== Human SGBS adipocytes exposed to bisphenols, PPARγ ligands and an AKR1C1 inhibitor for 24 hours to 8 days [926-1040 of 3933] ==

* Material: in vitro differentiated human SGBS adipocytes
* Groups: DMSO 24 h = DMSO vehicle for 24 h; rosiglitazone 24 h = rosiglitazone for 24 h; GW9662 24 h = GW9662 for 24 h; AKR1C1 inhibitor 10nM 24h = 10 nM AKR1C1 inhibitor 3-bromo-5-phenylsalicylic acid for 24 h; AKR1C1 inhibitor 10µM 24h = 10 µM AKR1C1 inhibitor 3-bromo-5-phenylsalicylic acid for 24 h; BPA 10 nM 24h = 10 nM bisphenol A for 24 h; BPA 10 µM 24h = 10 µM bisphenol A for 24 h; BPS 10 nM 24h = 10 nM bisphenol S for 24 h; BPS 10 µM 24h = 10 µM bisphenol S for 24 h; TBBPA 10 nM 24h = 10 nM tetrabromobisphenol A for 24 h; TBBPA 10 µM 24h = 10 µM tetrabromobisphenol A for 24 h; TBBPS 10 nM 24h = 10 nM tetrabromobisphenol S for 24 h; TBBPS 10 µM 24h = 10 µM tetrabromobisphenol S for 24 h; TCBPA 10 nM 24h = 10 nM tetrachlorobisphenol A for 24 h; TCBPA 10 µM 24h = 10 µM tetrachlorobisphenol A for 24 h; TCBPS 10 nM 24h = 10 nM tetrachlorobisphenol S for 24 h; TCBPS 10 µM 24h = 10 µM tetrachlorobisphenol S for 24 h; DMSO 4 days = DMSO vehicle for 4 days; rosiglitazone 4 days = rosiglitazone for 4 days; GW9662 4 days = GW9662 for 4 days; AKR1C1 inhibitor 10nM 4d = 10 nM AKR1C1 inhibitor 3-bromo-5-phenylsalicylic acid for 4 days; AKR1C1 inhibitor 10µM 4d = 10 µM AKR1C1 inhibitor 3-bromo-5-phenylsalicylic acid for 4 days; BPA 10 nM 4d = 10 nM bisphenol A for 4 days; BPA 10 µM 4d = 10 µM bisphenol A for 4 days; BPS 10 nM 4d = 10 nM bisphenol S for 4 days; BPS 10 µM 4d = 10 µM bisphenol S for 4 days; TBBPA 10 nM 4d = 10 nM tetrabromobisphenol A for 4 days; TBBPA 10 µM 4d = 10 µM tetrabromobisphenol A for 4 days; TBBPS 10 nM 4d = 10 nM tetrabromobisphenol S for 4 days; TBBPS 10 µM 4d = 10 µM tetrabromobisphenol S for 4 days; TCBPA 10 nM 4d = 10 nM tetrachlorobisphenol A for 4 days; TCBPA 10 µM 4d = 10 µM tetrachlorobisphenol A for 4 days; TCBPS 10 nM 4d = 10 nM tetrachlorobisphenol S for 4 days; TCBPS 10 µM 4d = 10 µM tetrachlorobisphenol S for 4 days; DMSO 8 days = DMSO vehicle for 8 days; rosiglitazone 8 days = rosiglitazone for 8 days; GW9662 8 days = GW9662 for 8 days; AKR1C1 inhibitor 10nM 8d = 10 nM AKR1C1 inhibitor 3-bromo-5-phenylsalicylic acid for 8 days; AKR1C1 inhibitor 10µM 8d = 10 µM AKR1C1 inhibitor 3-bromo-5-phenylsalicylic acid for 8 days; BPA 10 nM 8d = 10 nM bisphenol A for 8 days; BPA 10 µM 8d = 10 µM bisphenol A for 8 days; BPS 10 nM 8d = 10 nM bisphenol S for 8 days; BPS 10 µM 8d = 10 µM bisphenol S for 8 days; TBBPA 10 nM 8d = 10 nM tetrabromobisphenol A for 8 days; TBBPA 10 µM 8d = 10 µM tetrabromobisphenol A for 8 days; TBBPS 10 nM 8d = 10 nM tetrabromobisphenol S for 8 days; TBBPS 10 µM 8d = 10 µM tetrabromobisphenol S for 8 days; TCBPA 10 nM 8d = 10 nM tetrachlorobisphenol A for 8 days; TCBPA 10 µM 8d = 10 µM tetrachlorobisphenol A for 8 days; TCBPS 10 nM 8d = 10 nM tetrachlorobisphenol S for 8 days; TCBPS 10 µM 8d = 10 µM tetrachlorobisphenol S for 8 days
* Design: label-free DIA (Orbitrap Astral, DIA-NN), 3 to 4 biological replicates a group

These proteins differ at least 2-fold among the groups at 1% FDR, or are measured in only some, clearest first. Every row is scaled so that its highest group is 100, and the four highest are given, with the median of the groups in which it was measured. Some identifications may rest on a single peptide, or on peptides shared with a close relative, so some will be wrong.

SH3PXD2A (SH3 and PX domain-containing protein 2A): TBBPS 10 µM 24h (100), rosiglitazone 24 h (93), TBBPS 10 µM 4d (87), TCBPS 10 µM 24h (85), median of 51 (61); ACADVL (Very long-chain specific acyl-CoA dehydrogenase, mitochondrial): TCBPA 10 µM 4d (100), TCBPA 10 nM 24h (88), rosiglitazone 4 days (86), TBBPA 10 µM 24h (84), median of 51 (74); SLC5A3 (Sodium/myo-inositol cotransporter): rosiglitazone 24 h (100), TCBPA 10 µM 24h (99), DMSO 24 h (97), BPA 10 nM 24h (95), median of 51 (83); DOP1B (Protein DOP1B): TCBPS 10 µM 8d (100), TBBPS 10 µM 4d (99), TCBPS 10 nM 4d (95), TBBPS 10 µM 8d (95), median of 51 (82); PAPPA2 (Pappalysin-2): TBBPA 10 µM 8d (100), TCBPA 10 µM 8d (25), TCBPA 10 µM 4d (21), TBBPA 10 µM 4d (16), median of 7 (16); AUP1 (Lipid droplet-regulating VLDL assembly factor AUP1): TCBPS 10 µM 8d (100), TCBPS 10 µM 4d (99), TBBPS 10 µM 4d (97), BPS 10 µM 4d (97), median of 51 (79); PRKCD (Protein kinase C delta type): rosiglitazone 8 days (100), TBBPS 10 µM 8d (90), TCBPS 10 µM 8d (89), rosiglitazone 4 days (84), median of 51 (52); ROBO1 (Roundabout homolog 1): rosiglitazone 24 h (100), TBBPS 10 µM 24h (97), TBBPA 10 µM 24h (93), TCBPS 10 nM 24h (90), median of 51 (70); EPM2A (Laforin): rosiglitazone 8 days (100), DMSO 8 days (93), GW9662 8 days (89), TBBPA 10 µM 8d (80), median of 51 (51); AKR1B10 (Aldo-keto reductase family 1 member B10): AKR1C1 inhibitor 10µM 8d (100), BPA 10 µM 8d (78), TCBPS 10 µM 8d (73), BPS 10 µM 8d (72), median of 51 (40); GPC1 (Glypican-1): BPS 10 nM 8d (100), BPA 10 µM 8d (100), TBBPS 10 nM 8d (87), TBBPA 10 nM 8d (87), median of 51 (63); THBS1 (Thrombospondin-1): TCBPA 10 µM 8d (100), TCBPA 10 µM 4d (95), TBBPA 10 µM 4d (86), TBBPA 10 µM 8d (86), median of 51 (57).
GLRX2 (Glutaredoxin-2, mitochondrial): rosiglitazone 8 days (100), TCBPS 10 µM 8d (90), TBBPS 10 µM 8d (85), TBBPS 10 µM 4d (73), median of 51 (46); DYNLL1 (Dynein light chain 1, cytoplasmic): TBBPS 10 µM 4d (100), TBBPS 10 µM 24h (95), TCBPS 10 µM 4d (94), BPS 10 µM 4d (92), median of 51 (75); RREB1 (Ras-responsive element-binding protein 1): rosiglitazone 24 h (100), TCBPS 10 nM 24h (78), TCBPS 10 µM 24h (78), TBBPS 10 nM 24h (76), median of 51 (60); GTPBP4 (GTP-binding protein 4): AKR1C1 inhibitor 10µM 24h (100), AKR1C1 inhibitor 10nM 24h (94), DMSO 24 h (60), rosiglitazone 24 h (60), median of 51 (40); EMP3 (Epithelial membrane protein 3): BPS 10 nM 8d (100), BPA 10 µM 8d (97), GW9662 8 days (89), AKR1C1 inhibitor 10nM 24h (89), median of 51 (58); SORBS1 (Sorbin and SH3 domain-containing protein 1): AKR1C1 inhibitor 10nM 8d (100), AKR1C1 inhibitor 10µM 8d (95), GW9662 8 days (88), BPA 10 µM 8d (84), median of 51 (66); BCAP29 (B-cell receptor-associated protein 29): TBBPA 10 µM 8d (100), TCBPA 10 µM 8d (80), DMSO 8 days (55), TBBPA 10 µM 4d (52), median of 51 (43); PALM (Paralemmin-1): AKR1C1 inhibitor 10nM 8d (100), BPA 10 nM 8d (100), GW9662 8 days (94), BPS 10 nM 8d (91), median of 51 (60); ACAA1 (3-ketoacyl-CoA thiolase, peroxisomal): rosiglitazone 8 days (100), TBBPS 10 µM 8d (80), TCBPS 10 µM 8d (72), rosiglitazone 4 days (66), median of 51 (52); PLCB1 (1-phosphatidylinositol 4,5-bisphosphate phosphodiesterase beta-1): TCBPA 10 µM 8d (100), TBBPA 10 µM 8d (94), TCBPA 10 µM 4d (74), TBBPA 10 µM 4d (72), median of 51 (47); SELENBP1 (Methanethiol oxidase): TCBPS 10 nM 8d (100), TCBPA 10 nM 8d (94), TBBPS 10 nM 8d (91), BPA 10 nM 8d (91), median of 51 (58); AOX1 (Aldehyde oxidase): AKR1C1 inhibitor 10nM 8d (100), BPA 10 nM 8d (94), TBBPA 10 nM 8d (93), BPS 10 nM 8d (91), median of 51 (63).
CBLB (E3 ubiquitin-protein ligase CBL-B): TBBPA 10 µM 8d (100), TBBPA 10 µM 4d (57), TCBPA 10 µM 8d (53), TCBPA 10 µM 4d (44), median of 51 (32); HFE (Hereditary hemochromatosis protein): BPS 10 µM 4d (100), BPA 10 µM 4d (98), BPA 10 µM 24h (98), TBBPS 10 µM 4d (96), median of 51 (84); CACUL1 (CDK2-associated and cullin domain-containing protein 1): TBBPS 10 µM 8d (100), rosiglitazone 8 days (93), rosiglitazone 4 days (90), TBBPS 10 µM 4d (88), median of 51 (62); CREG1 (Protein CREG1): TCBPS 10 nM 8d (100), DMSO 8 days (85), DMSO 4 days (84), TBBPS 10 nM 8d (84), median of 51 (55); CAPG (Macrophage-capping protein): DMSO 8 days (100), TBBPS 10 nM 8d (93), BPS 10 nM 8d (91), BPA 10 nM 8d (90), median of 51 (53); MRPL22 (Large ribosomal subunit protein uL22m): BPS 10 µM 4d (100), TBBPS 10 µM 4d (99), TCBPA 10 nM 24h (99), BPA 10 µM 24h (98), median of 51 (88); DNAJB4 (DnaJ homolog subfamily B member 4): TBBPA 10 µM 8d (100), TCBPA 10 µM 8d (80), TBBPA 10 µM 4d (69), AKR1C1 inhibitor 10nM 24h (64), median of 51 (55); COQ8A (Atypical kinase COQ8A, mitochondrial): TBBPA 10 nM 8d (100), AKR1C1 inhibitor 10nM 8d (99), TCBPS 10 nM 8d (99), GW9662 8 days (96), median of 51 (62); RPL39/RPL39P5 (Large ribosomal subunit protein eL39): DMSO 24 h (100), rosiglitazone 24 h (79), GW9662 24 h (74), rosiglitazone 8 days (71), median of 51 (37); ZC3H14 (Zinc finger CCCH domain-containing protein 14): DMSO 24 h (100), AKR1C1 inhibitor 10µM 24h (100), AKR1C1 inhibitor 10nM 24h (98), rosiglitazone 24 h (91), median of 51 (46); LAMA2 (Laminin subunit alpha-2): TBBPS 10 nM 8d (100), BPS 10 nM 8d (97), BPA 10 nM 8d (95), BPS 10 nM 4d (94), median of 51 (69); YBX1 (Y-box-binding protein 1): DMSO 24 h (100), rosiglitazone 24 h (99), rosiglitazone 8 days (93), GW9662 24 h (84), median of 51 (54).
RAB43 (Ras-related protein Rab-43): TCBPA 10 µM 8d (100), TBBPA 10 µM 8d (82), TCBPA 10 µM 4d (70), TBBPA 10 µM 4d (68), median of 51 (43); ITGA3 (Integrin alpha-3): TBBPA 10 µM 8d (100), BPA 10 nM 8d (87), BPA 10 µM 8d (83), TCBPA 10 µM 8d (80), median of 51 (53); DNAJC1 (DnaJ homolog subfamily C member 1): BPA 10 nM 8d (100), DMSO 8 days (100), TCBPA 10 nM 8d (98), TCBPS 10 nM 8d (96), median of 51 (76); COX6B1 (Cytochrome c oxidase subunit 6B1): BPA 10 µM 24h (100), BPA 10 nM 24h (84), TBBPA 10 nM 24h (84), TBBPS 10 nM 4d (79), median of 51 (59); ISCA1 (Iron-sulfur cluster assembly 1 homolog, mitochondrial): rosiglitazone 8 days (100), rosiglitazone 24 h (98), rosiglitazone 4 days (96), TCBPS 10 µM 8d (82), median of 51 (65); FASTKD5 (FAST kinase domain-containing protein 5, mitochondrial): rosiglitazone 8 days (100), rosiglitazone 4 days (87), rosiglitazone 24 h (83), DMSO 24 h (80), median of 51 (66); MCM5 (DNA replication licensing factor MCM5): GW9662 8 days (100), TCBPA 10 nM 8d (93), DMSO 8 days (92), BPA 10 nM 8d (91), median of 50 (67); POLD2 (DNA polymerase delta subunit 2): rosiglitazone 24 h (100), DMSO 24 h (78), rosiglitazone 8 days (72), GW9662 24 h (71), median of 51 (51); NNMT (Nicotinamide N-methyltransferase): TBBPA 10 µM 8d (100), BPA 10 nM 8d (73), TCBPA 10 µM 8d (73), TCBPA 10 µM 4d (72), median of 51 (63); AKR1B1 (Aldo-keto reductase family 1 member B1): BPS 10 µM 8d (100), rosiglitazone 8 days (100), TCBPS 10 µM 8d (95), DMSO 8 days (88), median of 51 (51); MRPL38 (Large ribosomal subunit protein mL38): rosiglitazone 4 days (100), rosiglitazone 8 days (97), TBBPS 10 nM 4d (95), GW9662 8 days (93), median of 51 (85); CSRP2 (Cysteine and glycine-rich protein 2): TBBPA 10 µM 8d (100), BPA 10 nM 8d (80), AKR1C1 inhibitor 10nM 8d (74), TCBPA 10 µM 8d (68), median of 51 (47).
FSCN1 (Fascin): TBBPA 10 µM 8d (100), BPA 10 nM 8d (84), DMSO 8 days (83), TCBPA 10 µM 8d (77), median of 51 (64); PECR (Peroxisomal trans-2-enoyl-CoA reductase): rosiglitazone 8 days (100), TBBPS 10 µM 8d (91), TCBPS 10 µM 8d (78), BPS 10 µM 8d (64), median of 51 (45); MRPS14 (Small ribosomal subunit protein uS14m): rosiglitazone 8 days (100), TBBPS 10 µM 8d (92), TCBPS 10 µM 4d (88), TBBPS 10 µM 4d (84), median of 51 (74); MTERF4 (Transcription termination factor 4, mitochondrial): rosiglitazone 8 days (100), GW9662 4 days (99), rosiglitazone 4 days (99), GW9662 24 h (98), median of 51 (85); FBLIM1 (Filamin-binding LIM protein 1): AKR1C1 inhibitor 10nM 24h (100), DMSO 24 h (96), BPA 10 nM 24h (91), GW9662 24 h (90), median of 51 (61); NHLRC3 (NHL repeat-containing protein 3): TBBPS 10 nM 8d (100), TCBPS 10 nM 8d (94), TBBPA 10 µM 8d (90), TCBPA 10 nM 8d (90), median of 51 (72); MIA2 (Melanoma inhibitory activity protein 2): TCBPA 10 µM 8d (100), TBBPA 10 µM 8d (99), TBBPA 10 µM 4d (78), TCBPA 10 µM 4d (70), median of 51 (43); GARS1 (Glycine--tRNA ligase): TBBPA 10 µM 8d (100), TCBPA 10 µM 8d (77), TBBPA 10 µM 4d (61), TCBPA 10 µM 4d (57), median of 51 (40); ADAMTS1 (A disintegrin and metalloproteinase with thrombospondin motifs 1): TBBPA 10 µM 8d (100), TCBPA 10 µM 4d (55), GW9662 4 days (54), TCBPA 10 µM 8d (54), median of 51 (42); DCAF8 (DDB1- and CUL4-associated factor 8): rosiglitazone 8 days (100), TBBPS 10 µM 8d (90), TBBPS 10 µM 4d (87), rosiglitazone 4 days (85), median of 51 (64); COL11A1 (Collagen alpha-1(XI) chain): BPS 10 nM 4d (100), BPA 10 nM 8d (100), AKR1C1 inhibitor 10nM 8d (99), DMSO 8 days (96), median of 51 (67); DDX39A (ATP-dependent RNA helicase DDX39A): rosiglitazone 24 h (100), AKR1C1 inhibitor 10µM 24h (93), DMSO 24 h (92), rosiglitazone 8 days (85), median of 51 (50).
AMPH (Amphiphysin): TCBPS 10 µM 8d (100), BPS 10 µM 8d (100), AKR1C1 inhibitor 10µM 8d (92), TBBPS 10 µM 8d (90), median of 51 (75); PPP1R3G (Protein phosphatase 1 regulatory subunit 3G): TBBPA 10 nM 8d (100), BPA 10 µM 8d (100), AKR1C1 inhibitor 10nM 8d (97), BPA 10 nM 8d (94), median of 51 (56); TRIM47 (E3 ubiquitin-protein ligase TRIM47): TBBPA 10 µM 8d (100), TCBPA 10 µM 8d (73), BPS 10 nM 8d (60), DMSO 8 days (58), median of 51 (40); AGA (N(4)-(beta-N-acetylglucosaminyl)-L-asparaginase): TBBPA 10 µM 8d (100), TCBPA 10 µM 8d (69), TBBPA 10 µM 4d (57), TBBPS 10 nM 8d (56), median of 51 (35); TES (Testin): TBBPA 10 µM 8d (100), TCBPA 10 µM 8d (76), BPA 10 nM 8d (74), TCBPA 10 µM 4d (70), median of 51 (52); CASP6 (Caspase-6): BPS 10 µM 8d (100), BPA 10 µM 8d (97), TCBPS 10 µM 8d (96), GW9662 8 days (95), median of 51 (70); FUT11 (GDP-fucose protein O-fucosyltransferase 4): TBBPS 10 nM 8d (100), GW9662 8 days (99), BPA 10 nM 8d (98), BPS 10 µM 24h (98), median of 51 (89); IGFBP5 (Insulin-like growth factor-binding protein 5): BPA 10 µM 8d (100), TBBPS 10 nM 8d (94), TCBPS 10 nM 8d (89), DMSO 8 days (88), median of 51 (57); ARHGAP20 (Rho GTPase-activating protein 20): TBBPS 10 µM 24h (100), rosiglitazone 24 h (97), TCBPS 10 µM 24h (91), TBBPS 10 µM 4d (89), median of 51 (74); COTL1 (Coactosin-like protein): TBBPA 10 µM 8d (100), TCBPA 10 µM 4d (77), TCBPA 10 µM 8d (76), TBBPA 10 µM 4d (72), median of 51 (53); STAT3 (Signal transducer and activator of transcription 3): BPS 10 µM 24h (100), rosiglitazone 24 h (99), TCBPA 10 µM 24h (98), TBBPA 10 nM 24h (98), median of 51 (91); CKMT2 (Creatine kinase S-type, mitochondrial): rosiglitazone 8 days (100), TBBPS 10 µM 8d (84), TCBPS 10 µM 8d (74), rosiglitazone 4 days (64), median of 51 (47).
CPEB4 (Cytoplasmic polyadenylation element-binding protein 4): TCBPA 10 µM 8d (100), rosiglitazone 8 days (99), TBBPA 10 µM 8d (98), TBBPA 10 µM 4d (90), median of 51 (52); SLC2A4 (Solute carrier family 2, facilitated glucose transporter member 4): BPS 10 µM 8d (100), DMSO 24 h (97), DMSO 8 days (94), TBBPA 10 nM 8d (93), median of 51 (81); STK32C (Serine/threonine-protein kinase 32C): rosiglitazone 8 days (100), rosiglitazone 4 days (100), rosiglitazone 24 h (92), TBBPS 10 µM 8d (86), median of 51 (75); ST3GAL1 (CMP-N-acetylneuraminate-beta-galactosamide-alpha-2,3-sialyltransferase 1): TCBPA 10 µM 8d (100), TCBPA 10 nM 24h (99), TCBPA 10 µM 4d (93), TBBPA 10 µM 4d (89), median of 51 (53); KLHDC7B (Kelch domain-containing protein 7B): TCBPA 10 µM 8d (100), TBBPA 10 µM 8d (94), TBBPA 10 µM 4d (44), DMSO 4 days (43), median of 20 (13); MRPL41 (Large ribosomal subunit protein mL41): AKR1C1 inhibitor 10µM 8d (100), TBBPS 10 µM 8d (100), TCBPS 10 µM 8d (98), AKR1C1 inhibitor 10nM 8d (97), median of 51 (86); TNXB (Tenascin-X): GW9662 8 days (100), TCBPA 10 µM 8d (98), AKR1C1 inhibitor 10nM 8d (78), TCBPS 10 nM 8d (77), median of 51 (51); ECI1 (Enoyl-CoA delta isomerase 1, mitochondrial): TBBPA 10 µM 8d (100), TCBPA 10 µM 4d (93), BPS 10 nM 4d (91), TCBPA 10 nM 4d (91), median of 51 (69); TBRG4 (FAST kinase domain-containing protein 4): rosiglitazone 24 h (100), rosiglitazone 8 days (97), DMSO 24 h (96), rosiglitazone 4 days (94), median of 51 (78); VASN (Vasorin): BPA 10 nM 8d (100), TCBPA 10 nM 8d (93), BPA 10 µM 8d (93), TCBPS 10 nM 8d (92), median of 51 (62); MMP24OS (Protein MMP24OS): TBBPS 10 µM 8d (100), rosiglitazone 8 days (82), TBBPA 10 µM 24h (70), BPA 10 nM 24h (68), median of 51 (43); SGSH (N-sulphoglucosamine sulphohydrolase): TBBPA 10 µM 8d (100), BPA 10 nM 8d (88), TCBPA 10 nM 8d (82), TCBPS 10 nM 8d (74), median of 51 (50).
EMC10 (ER membrane protein complex subunit 10): TBBPA 10 nM 24h (100), TCBPS 10 µM 24h (98), rosiglitazone 24 h (96), TBBPS 10 µM 24h (95), median of 51 (63); CDKN2C (Cyclin-dependent kinase 4 inhibitor C): TBBPS 10 µM 8d (100), TCBPS 10 µM 8d (87), TBBPS 10 µM 4d (84), TCBPS 10 µM 4d (80), median of 50 (50); CBR3 (Carbonyl reductase [NADPH] 3): TCBPS 10 nM 8d (100), TBBPS 10 nM 8d (97), BPA 10 nM 8d (89), TBBPA 10 nM 8d (89), median of 51 (57); PLA2G4A (Cytosolic phospholipase A2): TCBPA 10 nM 8d (100), TCBPS 10 µM 24h (99), BPS 10 µM 8d (99), TBBPS 10 nM 8d (98), median of 51 (90); KCTD12 (BTB/POZ domain-containing protein KCTD12): TBBPA 10 µM 8d (100), BPA 10 nM 8d (94), TCBPS 10 nM 8d (93), TCBPA 10 µM 8d (91), median of 51 (69); ALDOC (Fructose-bisphosphate aldolase C): BPS 10 µM 8d (100), TCBPS 10 nM 8d (99), TCBPA 10 nM 8d (97), TBBPS 10 nM 8d (96), median of 51 (78); NDUFAF7 (Protein arginine methyltransferase NDUFAF7, mitochondrial): rosiglitazone 8 days (100), TCBPS 10 µM 8d (94), rosiglitazone 4 days (92), BPS 10 µM 8d (92), median of 51 (70); DHPS (Deoxyhypusine synthase): rosiglitazone 8 days (100), rosiglitazone 4 days (96), rosiglitazone 24 h (82), TBBPA 10 nM 24h (75), median of 51 (60); GBP2 (Guanylate-binding protein 2): rosiglitazone 8 days (100), BPS 10 µM 8d (96), TCBPS 10 µM 8d (96), DMSO 8 days (93), median of 51 (75); PEX6 (Peroxisomal ATPase PEX6): TBBPS 10 µM 4d (100), TCBPS 10 µM 8d (98), TBBPS 10 µM 8d (97), TCBPS 10 µM 4d (97), median of 51 (75); SCAP (Sterol regulatory element-binding protein cleavage-activating protein): TCBPS 10 µM 24h (100), BPA 10 µM 24h (98), rosiglitazone 4 days (98), TBBPS 10 µM 4d (98), median of 51 (81); TGFBR2 (TGF-beta receptor type-2): BPA 10 nM 8d (100), TCBPS 10 nM 8d (99), TCBPA 10 nM 8d (98), BPS 10 nM 8d (97), median of 51 (72).
HMCES (Abasic site processing protein HMCES): BPS 10 nM 24h (100), TCBPS 10 nM 4d (98), TCBPS 10 nM 8d (97), TBBPA 10 nM 4d (96), median of 51 (83); SSR3 (Translocon-associated protein subunit gamma): TBBPA 10 µM 8d (100), TBBPA 10 µM 24h (69), TCBPS 10 nM 24h (68), rosiglitazone 24 h (66), median of 51 (54); H4C1 (Histone H4): TBBPA 10 µM 8d (100), BPS 10 nM 8d (34), AKR1C1 inhibitor 10µM 24h (32), AKR1C1 inhibitor 10nM 8d (31), median of 51 (18); STAT1 (Signal transducer and activator of transcription 1-alpha/beta): TBBPA 10 µM 8d (100), TCBPA 10 µM 8d (76), TCBPA 10 µM 4d (64), TBBPA 10 µM 4d (64), median of 51 (45); LARP6 (La-related protein 6): TCBPA 10 µM 8d (100), TBBPA 10 µM 8d (100), TBBPA 10 µM 4d (86), TCBPA 10 µM 4d (78), median of 51 (51); NOP14 (Nucleolar protein 14): AKR1C1 inhibitor 10µM 24h (100), AKR1C1 inhibitor 10nM 24h (95), rosiglitazone 24 h (76), DMSO 24 h (76), median of 51 (41); UGDH (UDP-glucose 6-dehydrogenase): TBBPA 10 µM 8d (100), TCBPA 10 µM 8d (73), TBBPA 10 µM 4d (66), TCBPA 10 µM 4d (65), median of 51 (56); LPIN3 (Phosphatidate phosphatase LPIN3): BPS 10 µM 8d (100), TCBPS 10 µM 8d (89), AKR1C1 inhibitor 10nM 8d (88), AKR1C1 inhibitor 10µM 8d (86), median of 51 (64); PDK1 ([Pyruvate dehydrogenase (acetyl-transferring)] kinase isozyme 1, mitochondrial): rosiglitazone 8 days (100), TBBPS 10 µM 8d (98), TCBPS 10 µM 8d (96), AKR1C1 inhibitor 10µM 8d (82), median of 51 (63); SLC2A1 (Solute carrier family 2, facilitated glucose transporter member 1): TBBPA 10 µM 8d (100), TBBPA 10 nM 8d (65), TCBPA 10 nM 8d (64), BPA 10 µM 8d (62), median of 51 (51); BPGM (Bisphosphoglycerate mutase): TBBPA 10 µM 8d (100), TCBPA 10 µM 8d (79), TCBPA 10 µM 4d (63), BPA 10 nM 8d (60), median of 51 (48); LMNB1 (Lamin-B1): AKR1C1 inhibitor 10nM 24h (100), AKR1C1 inhibitor 10µM 24h (98), BPS 10 nM 24h (69), TBBPS 10 µM 24h (69), median of 51 (43).
FTSJ3 (pre-rRNA 2'-O-ribose RNA methyltransferase FTSJ3): AKR1C1 inhibitor 10nM 24h (100), AKR1C1 inhibitor 10µM 24h (95), TBBPS 10 nM 24h (67), BPS 10 µM 24h (64), median of 51 (47); RPS15 (Small ribosomal subunit protein uS19): AKR1C1 inhibitor 10µM 24h (100), BPS 10 µM 24h (99), AKR1C1 inhibitor 10µM 4d (98), TBBPS 10 nM 4d (98), median of 51 (80); MCM7 (DNA replication licensing factor MCM7): TCBPA 10 nM 8d (100), TBBPA 10 nM 8d (96), GW9662 8 days (94), DMSO 8 days (93), median of 50 (67); GSDME (Gasdermin-E): TBBPA 10 µM 8d (100), TCBPA 10 µM 8d (76), TBBPA 10 µM 4d (68), TCBPA 10 µM 4d (66), median of 51 (54); STT3A (Dolichyl-diphosphooligosaccharide--protein glycosyltransferase subunit STT3A): TBBPA 10 µM 8d (100), TCBPA 10 µM 8d (73), TBBPA 10 µM 4d (71), TCBPA 10 µM 4d (67), median of 51 (47); SORBS2 (Sorbin and SH3 domain-containing protein 2): TBBPA 10 µM 8d (100), BPA 10 nM 8d (68), AKR1C1 inhibitor 10nM 8d (67), GW9662 4 days (61), median of 51 (47); EXTL3 (Exostosin-like 3): TBBPS 10 µM 4d (100), TCBPS 10 µM 8d (98), TBBPS 10 µM 8d (97), TCBPS 10 µM 4d (96), median of 51 (76).